Protein levels in CD11a-positive and CD11a-negative splenic CD4+ T cells from wild-type and P2rx7-deficient mice during Plasmodium chabaudi malaria (1 to 171 of 342)

CD4+ T cells were flow-sorted from the spleens of wild-type and P2rx7 knockout mice six days after infection with the rodent malaria parasite Plasmodium chabaudi. The cells were split by CD11a, an integrin raised on T cells that respond to the infection, so CD11a-positive cells represent activated parasite-responsive cells and CD11a-negative cells serve as a resting comparison within the same animals. P2RX7 is an ATP-gated cation channel that is proposed to push responding CD4+ T cells toward glycolysis and Th1 differentiation.

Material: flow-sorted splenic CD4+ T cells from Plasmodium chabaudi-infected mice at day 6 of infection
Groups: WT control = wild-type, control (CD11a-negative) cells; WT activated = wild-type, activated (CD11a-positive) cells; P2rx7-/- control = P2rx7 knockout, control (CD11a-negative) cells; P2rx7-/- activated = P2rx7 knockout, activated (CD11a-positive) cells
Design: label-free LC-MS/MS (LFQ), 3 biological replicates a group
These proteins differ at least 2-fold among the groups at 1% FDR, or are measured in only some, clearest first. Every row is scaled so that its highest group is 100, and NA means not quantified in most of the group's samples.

Phosphopentomutase (Pgm2) — WT control = 58, WT activated = 8, P2rx7-/- control = 100, P2rx7-/- activated = 5
L-lactate dehydrogenase B chain (Ldhb) — WT control = 100, WT activated = 7, P2rx7-/- control = 75, P2rx7-/- activated = 8
Importin subunit alpha-1 (Kpna2) — WT control = 5, WT activated = 57, P2rx7-/- control = 6, P2rx7-/- activated = 100
Ribonucleoside-diphosphate reductase large subunit (Rrm1) — WT control = 7, WT activated = 81, P2rx7-/- control = 8, P2rx7-/- activated = 100
DNA ligase 1 (Lig1) — WT control = 12, WT activated = 68, P2rx7-/- control = 10, P2rx7-/- activated = 100
Antiviral innate immune response effector IFIT1 (Ifit1) — WT control = 100, WT activated = 12, P2rx7-/- control = 83, P2rx7-/- activated = 14
Cyclin-dependent kinase 1 (Cdk1) — WT control = 13, WT activated = 77, P2rx7-/- control = 9, P2rx7-/- activated = 100
Signal transducer and activator of transcription 4 (Stat4) — WT control = 11, WT activated = 100, P2rx7-/- control = 11, P2rx7-/- activated = 82
Glutathione reductase, mitochondrial (Gsr) — WT control = 57, WT activated = 11, P2rx7-/- control = 100, P2rx7-/- activated = 18
Cytosolic acyl coenzyme A thioester hydrolase (Acot7) — WT control = 11, WT activated = 63, P2rx7-/- control = 10, P2rx7-/- activated = 100
Histone acetyltransferase type B catalytic subunit (Hat1) — WT control = 11, WT activated = 84, P2rx7-/- control = 14, P2rx7-/- activated = 100
Structural maintenance of chromosomes protein 4 (Smc4) — WT control = 13, WT activated = 100, P2rx7-/- control = 12, P2rx7-/- activated = 81
Stathmin (Stmn1) — WT control = 11, WT activated = 87, P2rx7-/- control = 8, P2rx7-/- activated = 100
Integrin beta-1 (Itgb1) — WT control = 13, WT activated = 100, P2rx7-/- control = 9, P2rx7-/- activated = 77
Isocitrate dehydrogenase [NADP], mitochondrial (Idh2) — WT control = 100, WT activated = 17, P2rx7-/- control = 92, P2rx7-/- activated = 15
N-acylneuraminate cytidylyltransferase (Cmas) — WT control = 89, WT activated = 22, P2rx7-/- control = 100, P2rx7-/- activated = 14
Alpha-actinin-1 (Actn1) — WT control = 81, WT activated = 20, P2rx7-/- control = 100, P2rx7-/- activated = 23
Proliferating cell nuclear antigen (Pcna) — WT control = 15, WT activated = 84, P2rx7-/- control = 13, P2rx7-/- activated = 100
Regulator of G-protein signaling 10 (Rgs10) — WT control = 73, WT activated = 13, P2rx7-/- control = 100, P2rx7-/- activated = 10
Malate dehydrogenase, cytoplasmic (Mdh1) — WT control = 91, WT activated = 18, P2rx7-/- control = 100, P2rx7-/- activated = 20
3-ketoacyl-CoA thiolase, mitochondrial (Acaa2) — WT control = 93, WT activated = 22, P2rx7-/- control = 100, P2rx7-/- activated = 17
Schlafen family member 5 (Slfn5) — WT control = 81, WT activated = 15, P2rx7-/- control = 100, P2rx7-/- activated = 20
Acylphosphatase-1 (Acyp1) — WT control = 84, WT activated = 19, P2rx7-/- control = 100, P2rx7-/- activated = 19
DNA replication licensing factor MCM5 (Mcm5) — WT control = 23, WT activated = 75, P2rx7-/- control = 15, P2rx7-/- activated = 100
Peroxiredoxin-6 (Prdx6) — WT control = 87, WT activated = 22, P2rx7-/- control = 100, P2rx7-/- activated = 25
DNA replication licensing factor MCM3 (Mcm3) — WT control = 24, WT activated = 83, P2rx7-/- control = 21, P2rx7-/- activated = 100
Phosphoserine aminotransferase (Psat1) — WT control = 20, WT activated = 80, P2rx7-/- control = 16, P2rx7-/- activated = 100
Carbonyl reductase [NADPH] 1 (Cbr1) — WT control = 80, WT activated = 21, P2rx7-/- control = 100, P2rx7-/- activated = 21
Deoxynucleoside triphosphate triphosphohydrolase SAMHD1 (Samhd1) — WT control = 100, WT activated = 29, P2rx7-/- control = 88, P2rx7-/- activated = 24
Replication factor C subunit 4 (Rfc4) — WT control = 20, WT activated = 62, P2rx7-/- control = 16, P2rx7-/- activated = 100
Proliferation marker protein Ki-67 (Mki67) — WT control = 10, WT activated = 98, P2rx7-/- control = 8, P2rx7-/- activated = 100
DNA replication licensing factor MCM2 (Mcm2) — WT control = 25, WT activated = 79, P2rx7-/- control = 23, P2rx7-/- activated = 100
Lamin-B2 (Lmnb2) — WT control = 100, WT activated = 21, P2rx7-/- control = 96, P2rx7-/- activated = 21
Receptor-interacting serine/threonine-protein kinase 3 (Ripk3) — WT control = 23, WT activated = 95, P2rx7-/- control = 21, P2rx7-/- activated = 100
DNA repair nuclease/redox regulator APEX1 (Apex1) — WT control = 87, WT activated = 28, P2rx7-/- control = 100, P2rx7-/- activated = 25
Tubulin beta-5 chain (Tubb5) — WT control = 36, WT activated = 82, P2rx7-/- control = 25, P2rx7-/- activated = 100
Chromobox protein homolog 1 (Cbx1) — WT control = 73, WT activated = 24, P2rx7-/- control = 100, P2rx7-/- activated = 19
Protein S100-A10 (S100a10) — WT control = 12, WT activated = 100, P2rx7-/- control = 11, P2rx7-/- activated = 94
PDZ and LIM domain protein 1 (Pdlim1) — WT control = 92, WT activated = 25, P2rx7-/- control = 100, P2rx7-/- activated = 30
Signal transducer and activator of transcription 1 (Stat1) — WT control = 100, WT activated = 32, P2rx7-/- control = 93, P2rx7-/- activated = 29
DNA (cytosine-5)-methyltransferase 1 (Dnmt1) — WT control = 22, WT activated = 86, P2rx7-/- control = 20, P2rx7-/- activated = 100
Gelsolin (Gsn) — WT control = 100, WT activated = 27, P2rx7-/- control = 95, P2rx7-/- activated = 17
Vigilin (Hdlbp) — WT control = 25, WT activated = 79, P2rx7-/- control = 24, P2rx7-/- activated = 100
Core histone macro-H2A.1 (Macroh2a1) — WT control = 100, WT activated = 29, P2rx7-/- control = 95, P2rx7-/- activated = 22
Leukotriene A-4 hydrolase (Lta4h) — WT control = 88, WT activated = 29, P2rx7-/- control = 100, P2rx7-/- activated = 28
Rab GDP dissociation inhibitor alpha (Gdi1) — WT control = 87, WT activated = 27, P2rx7-/- control = 100, P2rx7-/- activated = 32
Aldo-keto reductase family 1 member B1 (Akr1b1) — WT control = 96, WT activated = 34, P2rx7-/- control = 100, P2rx7-/- activated = 29
DNA replication licensing factor MCM4 (Mcm4) — WT control = 27, WT activated = 90, P2rx7-/- control = 24, P2rx7-/- activated = 100
T-cell-specific guanine nucleotide triphosphate-binding protein 1 (Tgtp1/Tgtp2) — WT control = 84, WT activated = 30, P2rx7-/- control = 100, P2rx7-/- activated = 27
Isovaleryl-CoA dehydrogenase, mitochondrial (Ivd) — WT control = 67, WT activated = 25, P2rx7-/- control = 100, P2rx7-/- activated = 26
Nucleosome assembly protein 1-like 1 (Nap1l1) — WT control = 26, WT activated = 73, P2rx7-/- control = 27, P2rx7-/- activated = 100
DNA topoisomerase 2-alpha (Top2a) — WT control = 19, WT activated = 57, P2rx7-/- control = 16, P2rx7-/- activated = 100
Dihydrofolate reductase (Dhfr) — WT control = 23, WT activated = 97, P2rx7-/- control = 19, P2rx7-/- activated = 100
DNA replication licensing factor MCM7 (Mcm7) — WT control = 26, WT activated = 86, P2rx7-/- control = 24, P2rx7-/- activated = 100
Importin-7 (Ipo7) — WT control = 28, WT activated = 63, P2rx7-/- control = 27, P2rx7-/- activated = 100
Condensin complex subunit 1 (Ncapd2) — WT control = 16, WT activated = 76, P2rx7-/- control = NA, P2rx7-/- activated = 100
SWI/SNF complex subunit SMARCC1 (Smarcc1) — WT control = 32, WT activated = 74, P2rx7-/- control = 26, P2rx7-/- activated = 100
THUMP domain-containing protein 1 (Thumpd1) — WT control = 86, WT activated = 30, P2rx7-/- control = 100, P2rx7-/- activated = 36
Dihydropteridine reductase (Qdpr) — WT control = 81, WT activated = 31, P2rx7-/- control = 100, P2rx7-/- activated = 27
Heterochromatin protein 1-binding protein 3 (Hp1bp3) — WT control = 100, WT activated = 34, P2rx7-/- control = 76, P2rx7-/- activated = 26
Leucine-rich repeat-containing protein 59 (Lrrc59) — WT control = 43, WT activated = 81, P2rx7-/- control = 22, P2rx7-/- activated = 100
Insulin-degrading enzyme (Ide) — WT control = 30, WT activated = 69, P2rx7-/- control = 26, P2rx7-/- activated = 100
MARCKS-related protein (Marcksl1) — WT control = NA, WT activated = 67, P2rx7-/- control = 17, P2rx7-/- activated = 100
Replication factor C subunit 2 (Rfc2) — WT control = 24, WT activated = 87, P2rx7-/- control = 32, P2rx7-/- activated = 100
N-acetylgalactosamine kinase (Galk2) — WT control = 81, WT activated = 28, P2rx7-/- control = 100, P2rx7-/- activated = 28
High mobility group protein B1 (Hmgb1) — WT control = 100, WT activated = 34, P2rx7-/- control = 83, P2rx7-/- activated = 32
Ras GTPase-activating protein-binding protein 1 (G3bp1) — WT control = 33, WT activated = 66, P2rx7-/- control = 30, P2rx7-/- activated = 100
Tubulin alpha-1B chain (Tuba1b) — WT control = 42, WT activated = 88, P2rx7-/- control = 31, P2rx7-/- activated = 100
Interferon-activable protein 211 (Ifi211/Ifi205a) — WT control = 13, WT activated = 100, P2rx7-/- control = NA, P2rx7-/- activated = 49
Phosphatidylinositol 4,5-bisphosphate 3-kinase catalytic subunit delta isoform (Pik3cd) — WT control = 70, WT activated = 20, P2rx7-/- control = 100, P2rx7-/- activated = 33
Eukaryotic translation initiation factor 2A (Eif2a) — WT control = 30, WT activated = 98, P2rx7-/- control = 35, P2rx7-/- activated = 100
Sepiapterin reductase (Spr) — WT control = 91, WT activated = 31, P2rx7-/- control = 100, P2rx7-/- activated = 40
DnaJ homolog subfamily B member 11 (Dnajb11) — WT control = 35, WT activated = 92, P2rx7-/- control = 29, P2rx7-/- activated = 100
Glutathione S-transferase P 1 (Gstp1/Gstp2) — WT control = 84, WT activated = 34, P2rx7-/- control = 100, P2rx7-/- activated = 33
Caspase-3 (Casp3) — WT control = 18, WT activated = 100, P2rx7-/- control = 34, P2rx7-/- activated = 63
Vesicular integral-membrane protein VIP36 (Lman2) — WT control = 34, WT activated = 100, P2rx7-/- control = 28, P2rx7-/- activated = 89
Ras association domain-containing protein 2 (Rassf2) — WT control = 87, WT activated = 45, P2rx7-/- control = 100, P2rx7-/- activated = 30
H/ACA ribonucleoprotein complex subunit 1 (Gar1) — WT control = 99, WT activated = 40, P2rx7-/- control = 100, P2rx7-/- activated = 31
Glutaredoxin-1 (Glrx) — WT control = 42, WT activated = 100, P2rx7-/- control = 33, P2rx7-/- activated = 95
Endoplasmin (Hsp90b1) — WT control = 35, WT activated = 100, P2rx7-/- control = 26, P2rx7-/- activated = 85
Cytokine receptor-like factor 3 (Crlf3) — WT control = 92, WT activated = 41, P2rx7-/- control = 100, P2rx7-/- activated = 35
Multifunctional protein CAD (Cad) — WT control = 40, WT activated = 78, P2rx7-/- control = 32, P2rx7-/- activated = 100
Replication factor C subunit 3 (Rfc3) — WT control = 25, WT activated = 99, P2rx7-/- control = 24, P2rx7-/- activated = 100
DNA replication licensing factor MCM6 (Mcm6) — WT control = 31, WT activated = 100, P2rx7-/- control = 31, P2rx7-/- activated = 93
Methionine aminopeptidase 2 (Metap2) — WT control = 30, WT activated = 72, P2rx7-/- control = 35, P2rx7-/- activated = 100
Deoxyguanosine kinase, mitochondrial (Dguok) — WT control = 39, WT activated = 17, P2rx7-/- control = 100, P2rx7-/- activated = NA
Protein disulfide-isomerase A6 (Pdia6) — WT control = 44, WT activated = 100, P2rx7-/- control = 28, P2rx7-/- activated = 96
Acyl-coenzyme A thioesterase 2, mitochondrial (Acot2/Acot1) — WT control = 100, WT activated = 26, P2rx7-/- control = 91, P2rx7-/- activated = 20
Programmed cell death protein 4 (Pdcd4) — WT control = 90, WT activated = 33, P2rx7-/- control = 100, P2rx7-/- activated = 34
Non-histone chromosomal protein HMG-14 (Hmgn1) — WT control = 90, WT activated = 33, P2rx7-/- control = 100, P2rx7-/- activated = 28
Barrier-to-autointegration factor (Banf1) — WT control = 100, WT activated = 27, P2rx7-/- control = 79, P2rx7-/- activated = 18
Annexin A2 (Anxa2) — WT control = 21, WT activated = 100, P2rx7-/- control = 17, P2rx7-/- activated = 96
Superoxide dismutase [Mn], mitochondrial (Sod2) — WT control = 73, WT activated = 25, P2rx7-/- control = 100, P2rx7-/- activated = 35
Succinate--CoA ligase [GDP-forming] subunit beta, mitochondrial (Suclg2) — WT control = 75, WT activated = 37, P2rx7-/- control = 100, P2rx7-/- activated = 32
Nuclear autoantigen Sp-100 (Sp100) — WT control = 100, WT activated = 32, P2rx7-/- control = 87, P2rx7-/- activated = 29
Cyclin-dependent kinase inhibitor 1B (Cdkn1b) — WT control = 100, WT activated = 30, P2rx7-/- control = 69, P2rx7-/- activated = 25
Omega-amidase NIT2 (Nit2) — WT control = 86, WT activated = 35, P2rx7-/- control = 100, P2rx7-/- activated = 33
Endoplasmic reticulum chaperone BiP (Hspa5) — WT control = 43, WT activated = 100, P2rx7-/- control = 35, P2rx7-/- activated = 95
Antiviral innate immune response receptor RIG-I (Rigi) — WT control = 100, WT activated = 33, P2rx7-/- control = 100, P2rx7-/- activated = 37
SH3 domain-binding protein 1 (Sh3bp1) — WT control = 73, WT activated = 26, P2rx7-/- control = 100, P2rx7-/- activated = 34
DNA dC->dU-editing enzyme APOBEC-3 (Apobec3) — WT control = 42, WT activated = 77, P2rx7-/- control = 28, P2rx7-/- activated = 100
Pyrin and HIN domain-containing protein 1 (Pyhin1/Ifi214) — WT control = 100, WT activated = 40, P2rx7-/- control = 86, P2rx7-/- activated = 30
Acetyl-CoA acetyltransferase, mitochondrial (Acat1) — WT control = 100, WT activated = 40, P2rx7-/- control = 100, P2rx7-/- activated = 40
Z-DNA-binding protein 1 (Zbp1) — WT control = 89, WT activated = 35, P2rx7-/- control = 100, P2rx7-/- activated = 41
Rho guanine nucleotide exchange factor 2 (Arhgef2) — WT control = 32, WT activated = 88, P2rx7-/- control = 28, P2rx7-/- activated = 100
Uridine 5'-monophosphate synthase (Umps) — WT control = 33, WT activated = 83, P2rx7-/- control = 30, P2rx7-/- activated = 100
Glutamine synthetase (Glul) — WT control = 73, WT activated = 29, P2rx7-/- control = 100, P2rx7-/- activated = 27
Lipopolysaccharide-responsive and beige-like anchor protein (Lrba) — WT control = 31, WT activated = 100, P2rx7-/- control = 28, P2rx7-/- activated = 69
Septin-11 (Septin11) — WT control = 31, WT activated = 97, P2rx7-/- control = 32, P2rx7-/- activated = 100
Importin-5 (Ipo5) — WT control = 42, WT activated = 83, P2rx7-/- control = 40, P2rx7-/- activated = 100
Cathepsin B (Ctsb) — WT control = 35, WT activated = 100, P2rx7-/- control = 26, P2rx7-/- activated = 68
Ras GTPase-activating protein-binding protein 2 (G3bp2) — WT control = 36, WT activated = 60, P2rx7-/- control = 31, P2rx7-/- activated = 100
Glutathione peroxidase 1 (Gpx1) — WT control = 86, WT activated = 34, P2rx7-/- control = 100, P2rx7-/- activated = 37
NAD-dependent malic enzyme, mitochondrial (Me2) — WT control = 83, WT activated = 39, P2rx7-/- control = 100, P2rx7-/- activated = 37
Serine/threonine-protein kinase 24 (Stk24) — WT control = 92, WT activated = 41, P2rx7-/- control = 100, P2rx7-/- activated = 38
Histone H2A type 2-C (H2ac20/Hist2h2aa1) — WT control = 100, WT activated = 42, P2rx7-/- control = 83, P2rx7-/- activated = 26
Major vault protein (Mvp) — WT control = 20, WT activated = 56, P2rx7-/- control = 21, P2rx7-/- activated = 100
H-2 class I histocompatibility antigen, Q7 alpha chain (H2-Q7/H2-Q9/H2-Q8) — WT control = 97, WT activated = 46, P2rx7-/- control = 100, P2rx7-/- activated = 30
Parkinson disease protein 7 homolog (Park7) — WT control = 96, WT activated = 46, P2rx7-/- control = 100, P2rx7-/- activated = 39
Histone H1.2 (H1-2) — WT control = 100, WT activated = 39, P2rx7-/- control = 73, P2rx7-/- activated = 31
Proteasome activator complex subunit 3 (Psme3) — WT control = 33, WT activated = 81, P2rx7-/- control = 35, P2rx7-/- activated = 100
Alcohol dehydrogenase class-3 (Adh5) — WT control = 73, WT activated = 41, P2rx7-/- control = 100, P2rx7-/- activated = 41
Tetratricopeptide repeat protein 38 (Ttc38) — WT control = 98, WT activated = 33, P2rx7-/- control = 100, P2rx7-/- activated = 32
Tubulin-specific chaperone A (Tbca) — WT control = 100, WT activated = 35, P2rx7-/- control = 51, P2rx7-/- activated = 28
Protein phosphatase 1B (Ppm1b) — WT control = 64, WT activated = 48, P2rx7-/- control = 100, P2rx7-/- activated = 34
Fatty acid synthase (Fasn) — WT control = 40, WT activated = 77, P2rx7-/- control = 46, P2rx7-/- activated = 100
Glutamine amidotransferase-like class 1 domain-containing protein 3, mitochondrial (Gatd3) — WT control = 98, WT activated = 37, P2rx7-/- control = 100, P2rx7-/- activated = NA
Mitotic spindle assembly checkpoint protein MAD2A (Mad2l1) — WT control = 33, WT activated = 100, P2rx7-/- control = 31, P2rx7-/- activated = 89
Moesin (Msn) — WT control = 88, WT activated = 50, P2rx7-/- control = 100, P2rx7-/- activated = 42
Protein disulfide-isomerase A4 (Pdia4) — WT control = 50, WT activated = 100, P2rx7-/- control = 34, P2rx7-/- activated = 94
Rho GTPase-activating protein 45 (Arhgap45) — WT control = 100, WT activated = 53, P2rx7-/- control = 95, P2rx7-/- activated = 43
Galectin-9 (Lgals9) — WT control = 67, WT activated = 39, P2rx7-/- control = 100, P2rx7-/- activated = 40
Serine hydroxymethyltransferase, mitochondrial (Shmt2) — WT control = 44, WT activated = 86, P2rx7-/- control = 40, P2rx7-/- activated = 100
Interferon-activable protein 204 (Ifi204) — WT control = 31, WT activated = 100, P2rx7-/- control = 36, P2rx7-/- activated = 54
Acidic leucine-rich nuclear phosphoprotein 32 family member A (Anp32a) — WT control = 85, WT activated = 43, P2rx7-/- control = 100, P2rx7-/- activated = 48
Tubulin beta-4B chain (Tubb4b/Tubb4a) — WT control = 51, WT activated = 84, P2rx7-/- control = 44, P2rx7-/- activated = 100
Nucleolar protein 58 (Nop58) — WT control = 100, WT activated = 51, P2rx7-/- control = 91, P2rx7-/- activated = 41
Peroxiredoxin-5, mitochondrial (Prdx5) — WT control = 88, WT activated = 40, P2rx7-/- control = 100, P2rx7-/- activated = 39
Transaldolase (Taldo1) — WT control = 91, WT activated = 51, P2rx7-/- control = 100, P2rx7-/- activated = 38
Ribonuclease inhibitor (Rnh1) — WT control = 45, WT activated = 100, P2rx7-/- control = 49, P2rx7-/- activated = 96
Interferon regulatory factor 4 (Irf4) — WT control = 30, WT activated = 100, P2rx7-/- control = 54, P2rx7-/- activated = 70
Pro-interleukin-16 (Il16) — WT control = 89, WT activated = 56, P2rx7-/- control = 100, P2rx7-/- activated = 41
LIM and SH3 domain protein 1 (Lasp1) — WT control = 76, WT activated = 45, P2rx7-/- control = 100, P2rx7-/- activated = 39
Glycine--tRNA ligase (Gars1) — WT control = 45, WT activated = 80, P2rx7-/- control = 43, P2rx7-/- activated = 100
Ena/VASP-like protein (Evl) — WT control = 88, WT activated = 50, P2rx7-/- control = 100, P2rx7-/- activated = 38
Integrin alpha-L (Itgal) — WT control = 52, WT activated = 100, P2rx7-/- control = 40, P2rx7-/- activated = 94
Integrin beta-2 (Itgb2) — WT control = 45, WT activated = 100, P2rx7-/- control = 33, P2rx7-/- activated = 85
Leupaxin (Lpxn) — WT control = 38, WT activated = 100, P2rx7-/- control = 44, P2rx7-/- activated = 82
Isochorismatase domain-containing protein 2A (Isoc2a) — WT control = 96, WT activated = 36, P2rx7-/- control = 100, P2rx7-/- activated = 37
Inactive hydroxysteroid dehydrogenase-like protein 1 (Hsdl1) — WT control = 85, WT activated = 27, P2rx7-/- control = 100, P2rx7-/- activated = NA
DNA fragmentation factor subunit alpha (Dffa) — WT control = 86, WT activated = 28, P2rx7-/- control = 100, P2rx7-/- activated = NA
Phosphatidylinositol 5-phosphate 4-kinase type-2 alpha (Pip4k2a) — WT control = 88, WT activated = 46, P2rx7-/- control = 100, P2rx7-/- activated = 38
Rho GDP-dissociation inhibitor 2 (Arhgdib) — WT control = 87, WT activated = 49, P2rx7-/- control = 100, P2rx7-/- activated = 47
Proliferation-associated protein 2G4 (Pa2g4) — WT control = 47, WT activated = 82, P2rx7-/- control = 47, P2rx7-/- activated = 100
Nuclear factor of activated T-cells, cytoplasmic 2 (Nfatc2) — WT control = 33, WT activated = 60, P2rx7-/- control = 34, P2rx7-/- activated = 100
rRNA 2'-O-methyltransferase fibrillarin (Fbl) — WT control = 95, WT activated = 56, P2rx7-/- control = 100, P2rx7-/- activated = 44
UMP-CMP kinase 2, mitochondrial (Cmpk2) — WT control = 52, WT activated = 31, P2rx7-/- control = 100, P2rx7-/- activated = 31
H/ACA ribonucleoprotein complex subunit 2 (Nhp2) — WT control = 94, WT activated = 39, P2rx7-/- control = 100, P2rx7-/- activated = 44
Nuclear pore complex protein Nup50 (Nup50) — WT control = 43, WT activated = 100, P2rx7-/- control = 40, P2rx7-/- activated = 96
Ubiquitin-like protein ISG15 (Isg15) — WT control = 100, WT activated = 31, P2rx7-/- control = 90, P2rx7-/- activated = 28
Protein S100-A4 (S100a4) — WT control = 29, WT activated = 100, P2rx7-/- control = 35, P2rx7-/- activated = 26
Creatine kinase B-type (Ckb) — WT control = 100, WT activated = 23, P2rx7-/- control = 82, P2rx7-/- activated = 52
2',3'-cyclic-nucleotide 3'-phosphodiesterase (Cnp) — WT control = 100, WT activated = 48, P2rx7-/- control = 77, P2rx7-/- activated = 39
Tropomyosin alpha-4 chain (Tpm4) — WT control = 40, WT activated = 100, P2rx7-/- control = 50, P2rx7-/- activated = 98
Enoyl-CoA delta isomerase 1, mitochondrial (Eci1) — WT control = 86, WT activated = 37, P2rx7-/- control = 100, P2rx7-/- activated = 31
Glutamate dehydrogenase 1, mitochondrial (Glud1) — WT control = 89, WT activated = 58, P2rx7-/- control = 100, P2rx7-/- activated = 46
GTPase IMAP family member 1 (Gimap1) — WT control = 100, WT activated = 53, P2rx7-/- control = 90, P2rx7-/- activated = 30
Tumor necrosis factor alpha-induced protein 8-like protein 2 (Tnfaip8l2) — WT control = 100, WT activated = 41, P2rx7-/- control = 83, P2rx7-/- activated = 37
Y-box-binding protein 1 (Ybx1) — WT control = 39, WT activated = 80, P2rx7-/- control = 40, P2rx7-/- activated = 100
Copine-3 (Cpne3) — WT control = 91, WT activated = 35, P2rx7-/- control = 100, P2rx7-/- activated = 36
Hepatoma-derived growth factor (Hdgf) — WT control = 73, WT activated = 40, P2rx7-/- control = 100, P2rx7-/- activated = 45

Cell-cycle and DNA replication proteins such as Ki-67, PCNA, CDK1, MCM3, MCM5, ribonucleotide reductase and DNA ligase 1 peak in the CD11a-positive cells of both genotypes, consistent with the intense proliferation of malaria-responsive T cells. The CD11a-negative cells instead carry more lactate dehydrogenase B, mitochondrial isocitrate dehydrogenase, cytoplasmic malate dehydrogenase and the interferon-induced IFIT1. Among activated cells, phosphoserine aminotransferase and the thioesterase ACOT7 are higher without P2rx7, while STAT4, a transducer of the Th1-inducing cytokine IL-12, is higher in wild-type cells.